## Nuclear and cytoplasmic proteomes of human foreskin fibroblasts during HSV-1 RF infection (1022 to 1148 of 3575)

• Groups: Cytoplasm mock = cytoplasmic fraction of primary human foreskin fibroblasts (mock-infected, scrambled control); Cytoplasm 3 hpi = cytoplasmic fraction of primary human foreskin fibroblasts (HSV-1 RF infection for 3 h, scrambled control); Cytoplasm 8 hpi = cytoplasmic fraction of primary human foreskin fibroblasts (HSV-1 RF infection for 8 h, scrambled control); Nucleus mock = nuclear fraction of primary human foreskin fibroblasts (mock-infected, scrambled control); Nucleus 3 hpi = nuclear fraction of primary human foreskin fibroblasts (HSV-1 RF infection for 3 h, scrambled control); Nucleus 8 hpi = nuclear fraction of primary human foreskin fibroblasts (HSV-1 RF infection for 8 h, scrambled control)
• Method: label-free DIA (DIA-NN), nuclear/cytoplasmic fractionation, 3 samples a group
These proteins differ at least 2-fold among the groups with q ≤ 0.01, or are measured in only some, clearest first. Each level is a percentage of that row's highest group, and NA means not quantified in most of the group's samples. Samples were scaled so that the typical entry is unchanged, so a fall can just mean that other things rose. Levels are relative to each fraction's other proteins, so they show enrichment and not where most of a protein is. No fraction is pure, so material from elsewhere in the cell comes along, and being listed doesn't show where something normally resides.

• CHIC2 | Cytoplasm mock = NA, Cytoplasm 3 hpi = 4, Cytoplasm 8 hpi = NA, Nucleus mock = 91, Nucleus 3 hpi = 87, Nucleus 8 hpi = 100
• HMGB1 | Cytoplasm mock = 100, Cytoplasm 3 hpi = 91, Cytoplasm 8 hpi = 93, Nucleus mock = 13, Nucleus 3 hpi = 14, Nucleus 8 hpi = 17
• EEF1B2 | Cytoplasm mock = 93, Cytoplasm 3 hpi = 95, Cytoplasm 8 hpi = 100, Nucleus mock = 16, Nucleus 3 hpi = 14, Nucleus 8 hpi = 20
• SRCAP | Cytoplasm mock = NA, Cytoplasm 3 hpi = NA, Cytoplasm 8 hpi = 12, Nucleus mock = 100, Nucleus 3 hpi = 98, Nucleus 8 hpi = 37
• ACOT9 | Cytoplasm mock = 95, Cytoplasm 3 hpi = 97, Cytoplasm 8 hpi = 100, Nucleus mock = 18, Nucleus 3 hpi = 15, Nucleus 8 hpi = 18
• VPS13C | Cytoplasm mock = 94, Cytoplasm 3 hpi = 91, Cytoplasm 8 hpi = 100, Nucleus mock = 28, Nucleus 3 hpi = 12, Nucleus 8 hpi = NA
• SDHA | Cytoplasm mock = 97, Cytoplasm 3 hpi = 92, Cytoplasm 8 hpi = 100, Nucleus mock = 15, Nucleus 3 hpi = 6, Nucleus 8 hpi = 16
• CDK11B | Cytoplasm mock = 16, Cytoplasm 3 hpi = 20, Cytoplasm 8 hpi = 21, Nucleus mock = 100, Nucleus 3 hpi = 88, Nucleus 8 hpi = 62
• ENO3 | Cytoplasm mock = 100, Cytoplasm 3 hpi = 98, Cytoplasm 8 hpi = 78, Nucleus mock = 9, Nucleus 3 hpi = 9, Nucleus 8 hpi = 9
• PRKACA/PRKACB | Cytoplasm mock = 96, Cytoplasm 3 hpi = 93, Cytoplasm 8 hpi = 100, Nucleus mock = 22, Nucleus 3 hpi = 21, Nucleus 8 hpi = 16
• TFG | Cytoplasm mock = 100, Cytoplasm 3 hpi = 89, Cytoplasm 8 hpi = 91, Nucleus mock = 15, Nucleus 3 hpi = 14, Nucleus 8 hpi = 17
• RRAS2 | Cytoplasm mock = 27, Cytoplasm 3 hpi = 28, Cytoplasm 8 hpi = 22, Nucleus mock = 93, Nucleus 3 hpi = 100, Nucleus 8 hpi = 99
• SRP72 | Cytoplasm mock = 100, Cytoplasm 3 hpi = 99, Cytoplasm 8 hpi = 98, Nucleus mock = 8, Nucleus 3 hpi = 9, Nucleus 8 hpi = 14
• RAB11B | Cytoplasm mock = 89, Cytoplasm 3 hpi = 93, Cytoplasm 8 hpi = 100, Nucleus mock = 18, Nucleus 3 hpi = 16, Nucleus 8 hpi = 21
• CAPZA1 | Cytoplasm mock = 20, Cytoplasm 3 hpi = 22, Cytoplasm 8 hpi = 19, Nucleus mock = 56, Nucleus 3 hpi = 74, Nucleus 8 hpi = 100
• SNRPE | Cytoplasm mock = 14, Cytoplasm 3 hpi = 20, Cytoplasm 8 hpi = 24, Nucleus mock = 100, Nucleus 3 hpi = 99, Nucleus 8 hpi = 50
• USP14 | Cytoplasm mock = 100, Cytoplasm 3 hpi = 95, Cytoplasm 8 hpi = 91, Nucleus mock = 14, Nucleus 3 hpi = 16, Nucleus 8 hpi = 9
• HSP90AA1 | Cytoplasm mock = 97, Cytoplasm 3 hpi = 92, Cytoplasm 8 hpi = 100, Nucleus mock = 17, Nucleus 3 hpi = 21, Nucleus 8 hpi = 26
• PEAK1 | Cytoplasm mock = 24, Cytoplasm 3 hpi = 20, Cytoplasm 8 hpi = 19, Nucleus mock = 45, Nucleus 3 hpi = 77, Nucleus 8 hpi = 100
• PGM1 | Cytoplasm mock = 96, Cytoplasm 3 hpi = 100, Cytoplasm 8 hpi = 97, Nucleus mock = 5, Nucleus 3 hpi = 5, Nucleus 8 hpi = NA
• NBN | Cytoplasm mock = 22, Cytoplasm 3 hpi = 15, Cytoplasm 8 hpi = 23, Nucleus mock = 100, Nucleus 3 hpi = 95, Nucleus 8 hpi = 55
• PSME1 | Cytoplasm mock = 94, Cytoplasm 3 hpi = 100, Cytoplasm 8 hpi = 95, Nucleus mock = 12, Nucleus 3 hpi = 13, Nucleus 8 hpi = 13
• HSPH1 | Cytoplasm mock = 91, Cytoplasm 3 hpi = 100, Cytoplasm 8 hpi = 96, Nucleus mock = 20, Nucleus 3 hpi = 20, Nucleus 8 hpi = 22
• AMDHD2 | Cytoplasm mock = 88, Cytoplasm 3 hpi = 94, Cytoplasm 8 hpi = 100, Nucleus mock = 15, Nucleus 3 hpi = NA, Nucleus 8 hpi = 16
• CALU | Cytoplasm mock = 61, Cytoplasm 3 hpi = 100, Cytoplasm 8 hpi = 40, Nucleus mock = 11, Nucleus 3 hpi = 5, Nucleus 8 hpi = 10
• PFDN2 | Cytoplasm mock = 99, Cytoplasm 3 hpi = 100, Cytoplasm 8 hpi = 92, Nucleus mock = 12, Nucleus 3 hpi = 11, Nucleus 8 hpi = 9
• RBM17 | Cytoplasm mock = 14, Cytoplasm 3 hpi = 15, Cytoplasm 8 hpi = 18, Nucleus mock = 100, Nucleus 3 hpi = 81, Nucleus 8 hpi = 44
• MYO18A | Cytoplasm mock = 20, Cytoplasm 3 hpi = 26, Cytoplasm 8 hpi = 24, Nucleus mock = 100, Nucleus 3 hpi = 80, Nucleus 8 hpi = 79
• LMAN1 | Cytoplasm mock = 100, Cytoplasm 3 hpi = 90, Cytoplasm 8 hpi = 93, Nucleus mock = 22, Nucleus 3 hpi = 14, Nucleus 8 hpi = 16
• RNF170 | Cytoplasm mock = 17, Cytoplasm 3 hpi = 17, Cytoplasm 8 hpi = 11, Nucleus mock = 84, Nucleus 3 hpi = 84, Nucleus 8 hpi = 100
• WDR55 | Cytoplasm mock = 20, Cytoplasm 3 hpi = 25, Cytoplasm 8 hpi = 28, Nucleus mock = 100, Nucleus 3 hpi = 90, Nucleus 8 hpi = 41
• UBE2V1 | Cytoplasm mock = 88, Cytoplasm 3 hpi = 96, Cytoplasm 8 hpi = 100, Nucleus mock = 2, Nucleus 3 hpi = 8, Nucleus 8 hpi = 5
• USP5 | Cytoplasm mock = 90, Cytoplasm 3 hpi = 100, Cytoplasm 8 hpi = 89, Nucleus mock = 13, Nucleus 3 hpi = 13, Nucleus 8 hpi = 15
• ARHGAP17 | Cytoplasm mock = 97, Cytoplasm 3 hpi = 95, Cytoplasm 8 hpi = 100, Nucleus mock = 11, Nucleus 3 hpi = NA, Nucleus 8 hpi = 10
• STUB1 | Cytoplasm mock = 22, Cytoplasm 3 hpi = 20, Cytoplasm 8 hpi = 22, Nucleus mock = 88, Nucleus 3 hpi = 96, Nucleus 8 hpi = 100
• ANAPC2 | Cytoplasm mock = 24, Cytoplasm 3 hpi = 19, Cytoplasm 8 hpi = 26, Nucleus mock = 90, Nucleus 3 hpi = 100, Nucleus 8 hpi = 48
• INTS2 | Cytoplasm mock = NA, Cytoplasm 3 hpi = NA, Cytoplasm 8 hpi = 9, Nucleus mock = 84, Nucleus 3 hpi = 100, Nucleus 8 hpi = 51
• PAFAH1B1 | Cytoplasm mock = 100, Cytoplasm 3 hpi = 89, Cytoplasm 8 hpi = 98, Nucleus mock = 22, Nucleus 3 hpi = 17, Nucleus 8 hpi = 29
• P4HA1 | Cytoplasm mock = 93, Cytoplasm 3 hpi = 100, Cytoplasm 8 hpi = 94, Nucleus mock = 40, Nucleus 3 hpi = 16, Nucleus 8 hpi = 61
• AP3M1 | Cytoplasm mock = 91, Cytoplasm 3 hpi = 90, Cytoplasm 8 hpi = 100, Nucleus mock = 22, Nucleus 3 hpi = 17, Nucleus 8 hpi = 12
• FKBP4 | Cytoplasm mock = 98, Cytoplasm 3 hpi = 100, Cytoplasm 8 hpi = 98, Nucleus mock = 15, Nucleus 3 hpi = 18, Nucleus 8 hpi = 16
• ATL3 | Cytoplasm mock = 91, Cytoplasm 3 hpi = 92, Cytoplasm 8 hpi = 100, Nucleus mock = 10, Nucleus 3 hpi = 9, Nucleus 8 hpi = 12
• HSD17B4 | Cytoplasm mock = 94, Cytoplasm 3 hpi = 92, Cytoplasm 8 hpi = 100, Nucleus mock = 21, Nucleus 3 hpi = 20, Nucleus 8 hpi = 57
• EIF5A | Cytoplasm mock = 81, Cytoplasm 3 hpi = 100, Cytoplasm 8 hpi = 86, Nucleus mock = 7, Nucleus 3 hpi = 10, Nucleus 8 hpi = 8
• RUFY1 | Cytoplasm mock = 98, Cytoplasm 3 hpi = 100, Cytoplasm 8 hpi = 98, Nucleus mock = 14, Nucleus 3 hpi = 8, Nucleus 8 hpi = 12
• LSM6 | Cytoplasm mock = 14, Cytoplasm 3 hpi = 15, Cytoplasm 8 hpi = 21, Nucleus mock = 100, Nucleus 3 hpi = 77, Nucleus 8 hpi = 37
• GAA | Cytoplasm mock = 100, Cytoplasm 3 hpi = 91, Cytoplasm 8 hpi = 95, Nucleus mock = 14, Nucleus 3 hpi = 20, Nucleus 8 hpi = 11
• MYL12B/MYL12A | Cytoplasm mock = 15, Cytoplasm 3 hpi = 14, Cytoplasm 8 hpi = 26, Nucleus mock = 100, Nucleus 3 hpi = 80, Nucleus 8 hpi = 27
• TGM2 | Cytoplasm mock = 94, Cytoplasm 3 hpi = 100, Cytoplasm 8 hpi = 97, Nucleus mock = 50, Nucleus 3 hpi = 19, Nucleus 8 hpi = 24
• RASA1 | Cytoplasm mock = 100, Cytoplasm 3 hpi = 91, Cytoplasm 8 hpi = 87, Nucleus mock = 7, Nucleus 3 hpi = 17, Nucleus 8 hpi = 22
• RAB35 | Cytoplasm mock = 21, Cytoplasm 3 hpi = 22, Cytoplasm 8 hpi = 25, Nucleus mock = 89, Nucleus 3 hpi = 100, Nucleus 8 hpi = 96
• TUBAL3/TUBA4A/TUBA1C/… | Cytoplasm mock = 100, Cytoplasm 3 hpi = 83, Cytoplasm 8 hpi = 71, Nucleus mock = 15, Nucleus 3 hpi = 17, Nucleus 8 hpi = 23
• AP2M1 | Cytoplasm mock = 21, Cytoplasm 3 hpi = 20, Cytoplasm 8 hpi = 21, Nucleus mock = 71, Nucleus 3 hpi = 79, Nucleus 8 hpi = 100
• LIN7C | Cytoplasm mock = 17, Cytoplasm 3 hpi = 17, Cytoplasm 8 hpi = 20, Nucleus mock = 95, Nucleus 3 hpi = 80, Nucleus 8 hpi = 100
• ACOT7 | Cytoplasm mock = 100, Cytoplasm 3 hpi = 93, Cytoplasm 8 hpi = 98, Nucleus mock = 14, Nucleus 3 hpi = 13, Nucleus 8 hpi = 13
• STAG2 | Cytoplasm mock = 7, Cytoplasm 3 hpi = 6, Cytoplasm 8 hpi = 10, Nucleus mock = 79, Nucleus 3 hpi = 89, Nucleus 8 hpi = 100
• ABCC4 | Cytoplasm mock = 24, Cytoplasm 3 hpi = 25, Cytoplasm 8 hpi = 27, Nucleus mock = 89, Nucleus 3 hpi = 95, Nucleus 8 hpi = 100
• APOL2 | Cytoplasm mock = 95, Cytoplasm 3 hpi = 86, Cytoplasm 8 hpi = 100, Nucleus mock = 15, Nucleus 3 hpi = NA, Nucleus 8 hpi = 30
• STEAP2 | Cytoplasm mock = 13, Cytoplasm 3 hpi = NA, Cytoplasm 8 hpi = NA, Nucleus mock = 86, Nucleus 3 hpi = 90, Nucleus 8 hpi = 100
• CTR9 | Cytoplasm mock = 14, Cytoplasm 3 hpi = 14, Cytoplasm 8 hpi = 18, Nucleus mock = 100, Nucleus 3 hpi = 93, Nucleus 8 hpi = 42
• GPS1 | Cytoplasm mock = 97, Cytoplasm 3 hpi = 91, Cytoplasm 8 hpi = 100, Nucleus mock = 42, Nucleus 3 hpi = 29, Nucleus 8 hpi = 13
• VPS41 | Cytoplasm mock = 93, Cytoplasm 3 hpi = 80, Cytoplasm 8 hpi = 100, Nucleus mock = 22, Nucleus 3 hpi = 17, Nucleus 8 hpi = 14
• PITRM1 | Cytoplasm mock = 97, Cytoplasm 3 hpi = 90, Cytoplasm 8 hpi = 100, Nucleus mock = 12, Nucleus 3 hpi = NA, Nucleus 8 hpi = 18
• ATP6V1G1 | Cytoplasm mock = 19, Cytoplasm 3 hpi = 16, Cytoplasm 8 hpi = 19, Nucleus mock = 79, Nucleus 3 hpi = 80, Nucleus 8 hpi = 100
• BTF3L4 | Cytoplasm mock = 60, Cytoplasm 3 hpi = 100, Cytoplasm 8 hpi = 69, Nucleus mock = 12, Nucleus 3 hpi = 10, Nucleus 8 hpi = 9
• CCT6A | Cytoplasm mock = 99, Cytoplasm 3 hpi = 100, Cytoplasm 8 hpi = 97, Nucleus mock = 29, Nucleus 3 hpi = 28, Nucleus 8 hpi = 20
• STRN | Cytoplasm mock = 98, Cytoplasm 3 hpi = 97, Cytoplasm 8 hpi = 100, Nucleus mock = 28, Nucleus 3 hpi = NA, Nucleus 8 hpi = 16
• B2M | Cytoplasm mock = 100, Cytoplasm 3 hpi = 93, Cytoplasm 8 hpi = 80, Nucleus mock = 20, Nucleus 3 hpi = 8, Nucleus 8 hpi = 16
• NFYC | Cytoplasm mock = 16, Cytoplasm 3 hpi = 16, Cytoplasm 8 hpi = 17, Nucleus mock = 52, Nucleus 3 hpi = 63, Nucleus 8 hpi = 100
• UTP25 | Cytoplasm mock = 22, Cytoplasm 3 hpi = 18, Cytoplasm 8 hpi = 20, Nucleus mock = 89, Nucleus 3 hpi = 100, Nucleus 8 hpi = 57
• VTA1 | Cytoplasm mock = 100, Cytoplasm 3 hpi = 87, Cytoplasm 8 hpi = 100, Nucleus mock = 20, Nucleus 3 hpi = 15, Nucleus 8 hpi = 42
• ARL8B | Cytoplasm mock = 94, Cytoplasm 3 hpi = 81, Cytoplasm 8 hpi = 100, Nucleus mock = 14, Nucleus 3 hpi = 11, Nucleus 8 hpi = 20
• GNPDA1 | Cytoplasm mock = 95, Cytoplasm 3 hpi = 88, Cytoplasm 8 hpi = 100, Nucleus mock = 9, Nucleus 3 hpi = NA, Nucleus 8 hpi = NA
• RPLP2 | Cytoplasm mock = 68, Cytoplasm 3 hpi = 92, Cytoplasm 8 hpi = 100, Nucleus mock = 13, Nucleus 3 hpi = 10, Nucleus 8 hpi = 17
• ACTBL2 | Cytoplasm mock = 14, Cytoplasm 3 hpi = 13, Cytoplasm 8 hpi = 16, Nucleus mock = 83, Nucleus 3 hpi = 85, Nucleus 8 hpi = 100
• PFAS | Cytoplasm mock = 88, Cytoplasm 3 hpi = 95, Cytoplasm 8 hpi = 100, Nucleus mock = 16, Nucleus 3 hpi = 10, Nucleus 8 hpi = NA
• PANX1 | Cytoplasm mock = 31, Cytoplasm 3 hpi = 25, Cytoplasm 8 hpi = 22, Nucleus mock = 9, Nucleus 3 hpi = 12, Nucleus 8 hpi = 100
• PALLD | Cytoplasm mock = 100, Cytoplasm 3 hpi = 96, Cytoplasm 8 hpi = 100, Nucleus mock = 17, Nucleus 3 hpi = 20, Nucleus 8 hpi = 27
• THBS1 | Cytoplasm mock = 100, Cytoplasm 3 hpi = 46, Cytoplasm 8 hpi = 18, Nucleus mock = 66, Nucleus 3 hpi = 21, Nucleus 8 hpi = 18
• RSU1 | Cytoplasm mock = 99, Cytoplasm 3 hpi = 100, Cytoplasm 8 hpi = 98, Nucleus mock = 13, Nucleus 3 hpi = 14, Nucleus 8 hpi = 27
• DUSP14 | Cytoplasm mock = 14, Cytoplasm 3 hpi = 9, Cytoplasm 8 hpi = NA, Nucleus mock = 100, Nucleus 3 hpi = 73, Nucleus 8 hpi = 38
• AP3S1 | Cytoplasm mock = 93, Cytoplasm 3 hpi = 98, Cytoplasm 8 hpi = 100, Nucleus mock = 18, Nucleus 3 hpi = 15, Nucleus 8 hpi = 19
• MAD2L1 | Cytoplasm mock = 20, Cytoplasm 3 hpi = 17, Cytoplasm 8 hpi = 18, Nucleus mock = 71, Nucleus 3 hpi = 90, Nucleus 8 hpi = 100
• TTLL12 | Cytoplasm mock = 98, Cytoplasm 3 hpi = 92, Cytoplasm 8 hpi = 100, Nucleus mock = 16, Nucleus 3 hpi = NA, Nucleus 8 hpi = 17
• GET3 | Cytoplasm mock = 97, Cytoplasm 3 hpi = 95, Cytoplasm 8 hpi = 100, Nucleus mock = 23, Nucleus 3 hpi = 21, Nucleus 8 hpi = 17
• PGRMC2 | Cytoplasm mock = 97, Cytoplasm 3 hpi = 87, Cytoplasm 8 hpi = 100, Nucleus mock = 19, Nucleus 3 hpi = 18, Nucleus 8 hpi = 15
• WASH3P/WASH2P | Cytoplasm mock = 84, Cytoplasm 3 hpi = 89, Cytoplasm 8 hpi = 100, Nucleus mock = NA, Nucleus 3 hpi = 11, Nucleus 8 hpi = NA
• STOML2 | Cytoplasm mock = 25, Cytoplasm 3 hpi = 27, Cytoplasm 8 hpi = 29, Nucleus mock = 87, Nucleus 3 hpi = 94, Nucleus 8 hpi = 100
• MTCH2 | Cytoplasm mock = 17, Cytoplasm 3 hpi = 14, Cytoplasm 8 hpi = 16, Nucleus mock = 53, Nucleus 3 hpi = 75, Nucleus 8 hpi = 100
• ATP5F1A | Cytoplasm mock = 92, Cytoplasm 3 hpi = 93, Cytoplasm 8 hpi = 100, Nucleus mock = 19, Nucleus 3 hpi = 9, Nucleus 8 hpi = 20
• WDR26 | Cytoplasm mock = 20, Cytoplasm 3 hpi = 19, Cytoplasm 8 hpi = 29, Nucleus mock = 91, Nucleus 3 hpi = 100, Nucleus 8 hpi = 35
• IFI16 | Cytoplasm mock = 41, Cytoplasm 3 hpi = 43, Cytoplasm 8 hpi = 24, Nucleus mock = 23, Nucleus 3 hpi = 15, Nucleus 8 hpi = 100
• RAB5A | Cytoplasm mock = 90, Cytoplasm 3 hpi = 90, Cytoplasm 8 hpi = 100, Nucleus mock = 21, Nucleus 3 hpi = 16, Nucleus 8 hpi = 19
• MGAT4B | Cytoplasm mock = 22, Cytoplasm 3 hpi = 24, Cytoplasm 8 hpi = 25, Nucleus mock = 100, Nucleus 3 hpi = 94, Nucleus 8 hpi = 95
• MED16 | Cytoplasm mock = 4, Cytoplasm 3 hpi = NA, Cytoplasm 8 hpi = 10, Nucleus mock = 82, Nucleus 3 hpi = 100, Nucleus 8 hpi = 61
• RBM10 | Cytoplasm mock = 18, Cytoplasm 3 hpi = 20, Cytoplasm 8 hpi = 25, Nucleus mock = 100, Nucleus 3 hpi = 85, Nucleus 8 hpi = 48
• RFC1 | Cytoplasm mock = 16, Cytoplasm 3 hpi = 17, Cytoplasm 8 hpi = 20, Nucleus mock = 100, Nucleus 3 hpi = 82, Nucleus 8 hpi = 38
• SMNDC1 | Cytoplasm mock = 15, Cytoplasm 3 hpi = 15, Cytoplasm 8 hpi = 19, Nucleus mock = 100, Nucleus 3 hpi = 78, Nucleus 8 hpi = 71
• ACO1 | Cytoplasm mock = 100, Cytoplasm 3 hpi = 93, Cytoplasm 8 hpi = 87, Nucleus mock = 16, Nucleus 3 hpi = 13, Nucleus 8 hpi = 16
• KIRREL1 | Cytoplasm mock = 17, Cytoplasm 3 hpi = 16, Cytoplasm 8 hpi = 18, Nucleus mock = 100, Nucleus 3 hpi = 66, Nucleus 8 hpi = 37
• ARMC10 | Cytoplasm mock = 20, Cytoplasm 3 hpi = 17, Cytoplasm 8 hpi = 19, Nucleus mock = 79, Nucleus 3 hpi = 97, Nucleus 8 hpi = 100
• PRCP | Cytoplasm mock = 97, Cytoplasm 3 hpi = 94, Cytoplasm 8 hpi = 100, Nucleus mock = 15, Nucleus 3 hpi = 5, Nucleus 8 hpi = 17
• EDF1 | Cytoplasm mock = 100, Cytoplasm 3 hpi = 96, Cytoplasm 8 hpi = 69, Nucleus mock = 15, Nucleus 3 hpi = NA, Nucleus 8 hpi = 14
• SQOR | Cytoplasm mock = 94, Cytoplasm 3 hpi = 98, Cytoplasm 8 hpi = 100, Nucleus mock = 20, Nucleus 3 hpi = 14, Nucleus 8 hpi = 22
• DCTD | Cytoplasm mock = 99, Cytoplasm 3 hpi = 100, Cytoplasm 8 hpi = 99, Nucleus mock = 24, Nucleus 3 hpi = 22, Nucleus 8 hpi = 13
• CDC23 | Cytoplasm mock = 19, Cytoplasm 3 hpi = 19, Cytoplasm 8 hpi = 27, Nucleus mock = 88, Nucleus 3 hpi = 100, Nucleus 8 hpi = 46
• STAT1 | Cytoplasm mock = 100, Cytoplasm 3 hpi = 91, Cytoplasm 8 hpi = 92, Nucleus mock = 16, Nucleus 3 hpi = 18, Nucleus 8 hpi = 30
• DDX17 | Cytoplasm mock = 25, Cytoplasm 3 hpi = 24, Cytoplasm 8 hpi = 29, Nucleus mock = 87, Nucleus 3 hpi = 100, Nucleus 8 hpi = 66
• STMN1 | Cytoplasm mock = 99, Cytoplasm 3 hpi = 100, Cytoplasm 8 hpi = 92, Nucleus mock = 8, Nucleus 3 hpi = 7, Nucleus 8 hpi = 6
• CRABP2 | Cytoplasm mock = 100, Cytoplasm 3 hpi = 98, Cytoplasm 8 hpi = 87, Nucleus mock = 10, Nucleus 3 hpi = 12, Nucleus 8 hpi = 13
• MYL9 | Cytoplasm mock = 16, Cytoplasm 3 hpi = 19, Cytoplasm 8 hpi = 25, Nucleus mock = 100, Nucleus 3 hpi = 68, Nucleus 8 hpi = 34
• SERBP1 | Cytoplasm mock = 83, Cytoplasm 3 hpi = 100, Cytoplasm 8 hpi = 94, Nucleus mock = 14, Nucleus 3 hpi = 10, Nucleus 8 hpi = 19
• APEH | Cytoplasm mock = 91, Cytoplasm 3 hpi = 89, Cytoplasm 8 hpi = 100, Nucleus mock = 12, Nucleus 3 hpi = NA, Nucleus 8 hpi = 12
• REEP5 | Cytoplasm mock = 95, Cytoplasm 3 hpi = 100, Cytoplasm 8 hpi = 97, Nucleus mock = NA, Nucleus 3 hpi = NA, Nucleus 8 hpi = 12
• GNA11 | Cytoplasm mock = 24, Cytoplasm 3 hpi = 25, Cytoplasm 8 hpi = 25, Nucleus mock = 100, Nucleus 3 hpi = 96, Nucleus 8 hpi = 98
• EIF4A1 | Cytoplasm mock = 100, Cytoplasm 3 hpi = 91, Cytoplasm 8 hpi = 87, Nucleus mock = 20, Nucleus 3 hpi = 17, Nucleus 8 hpi = 24
• PEX10 | Cytoplasm mock = 14, Cytoplasm 3 hpi = 18, Cytoplasm 8 hpi = 13, Nucleus mock = 74, Nucleus 3 hpi = 100, Nucleus 8 hpi = 72
• ARMC9 | Cytoplasm mock = 100, Cytoplasm 3 hpi = 99, Cytoplasm 8 hpi = 99, Nucleus mock = 26, Nucleus 3 hpi = 16, Nucleus 8 hpi = 28
• TMBIM1 | Cytoplasm mock = 21, Cytoplasm 3 hpi = 19, Cytoplasm 8 hpi = 18, Nucleus mock = 100, Nucleus 3 hpi = 92, Nucleus 8 hpi = 63
• EXOSC1 | Cytoplasm mock = 11, Cytoplasm 3 hpi = 13, Cytoplasm 8 hpi = 11, Nucleus mock = 95, Nucleus 3 hpi = 100, Nucleus 8 hpi = 55
• RND3 | Cytoplasm mock = 100, Cytoplasm 3 hpi = 74, Cytoplasm 8 hpi = 56, Nucleus mock = 26, Nucleus 3 hpi = 17, Nucleus 8 hpi = NA
• COPS8 | Cytoplasm mock = 97, Cytoplasm 3 hpi = 88, Cytoplasm 8 hpi = 100, Nucleus mock = 45, Nucleus 3 hpi = 33, Nucleus 8 hpi = 18
• RAD23B | Cytoplasm mock = 92, Cytoplasm 3 hpi = 100, Cytoplasm 8 hpi = 95, Nucleus mock = 20, Nucleus 3 hpi = 13, Nucleus 8 hpi = 18
• S100A10 | Cytoplasm mock = 100, Cytoplasm 3 hpi = 95, Cytoplasm 8 hpi = 94, Nucleus mock = 13, Nucleus 3 hpi = 17, Nucleus 8 hpi = 34
• ATP6V1C1 | Cytoplasm mock = 24, Cytoplasm 3 hpi = 26, Cytoplasm 8 hpi = 24, Nucleus mock = 76, Nucleus 3 hpi = 76, Nucleus 8 hpi = 100
• GCLM | Cytoplasm mock = 97, Cytoplasm 3 hpi = 88, Cytoplasm 8 hpi = 100, Nucleus mock = NA, Nucleus 3 hpi = 9, Nucleus 8 hpi = NA
• COASY | Cytoplasm mock = 100, Cytoplasm 3 hpi = 99, Cytoplasm 8 hpi = 98, Nucleus mock = 13, Nucleus 3 hpi = NA, Nucleus 8 hpi = NA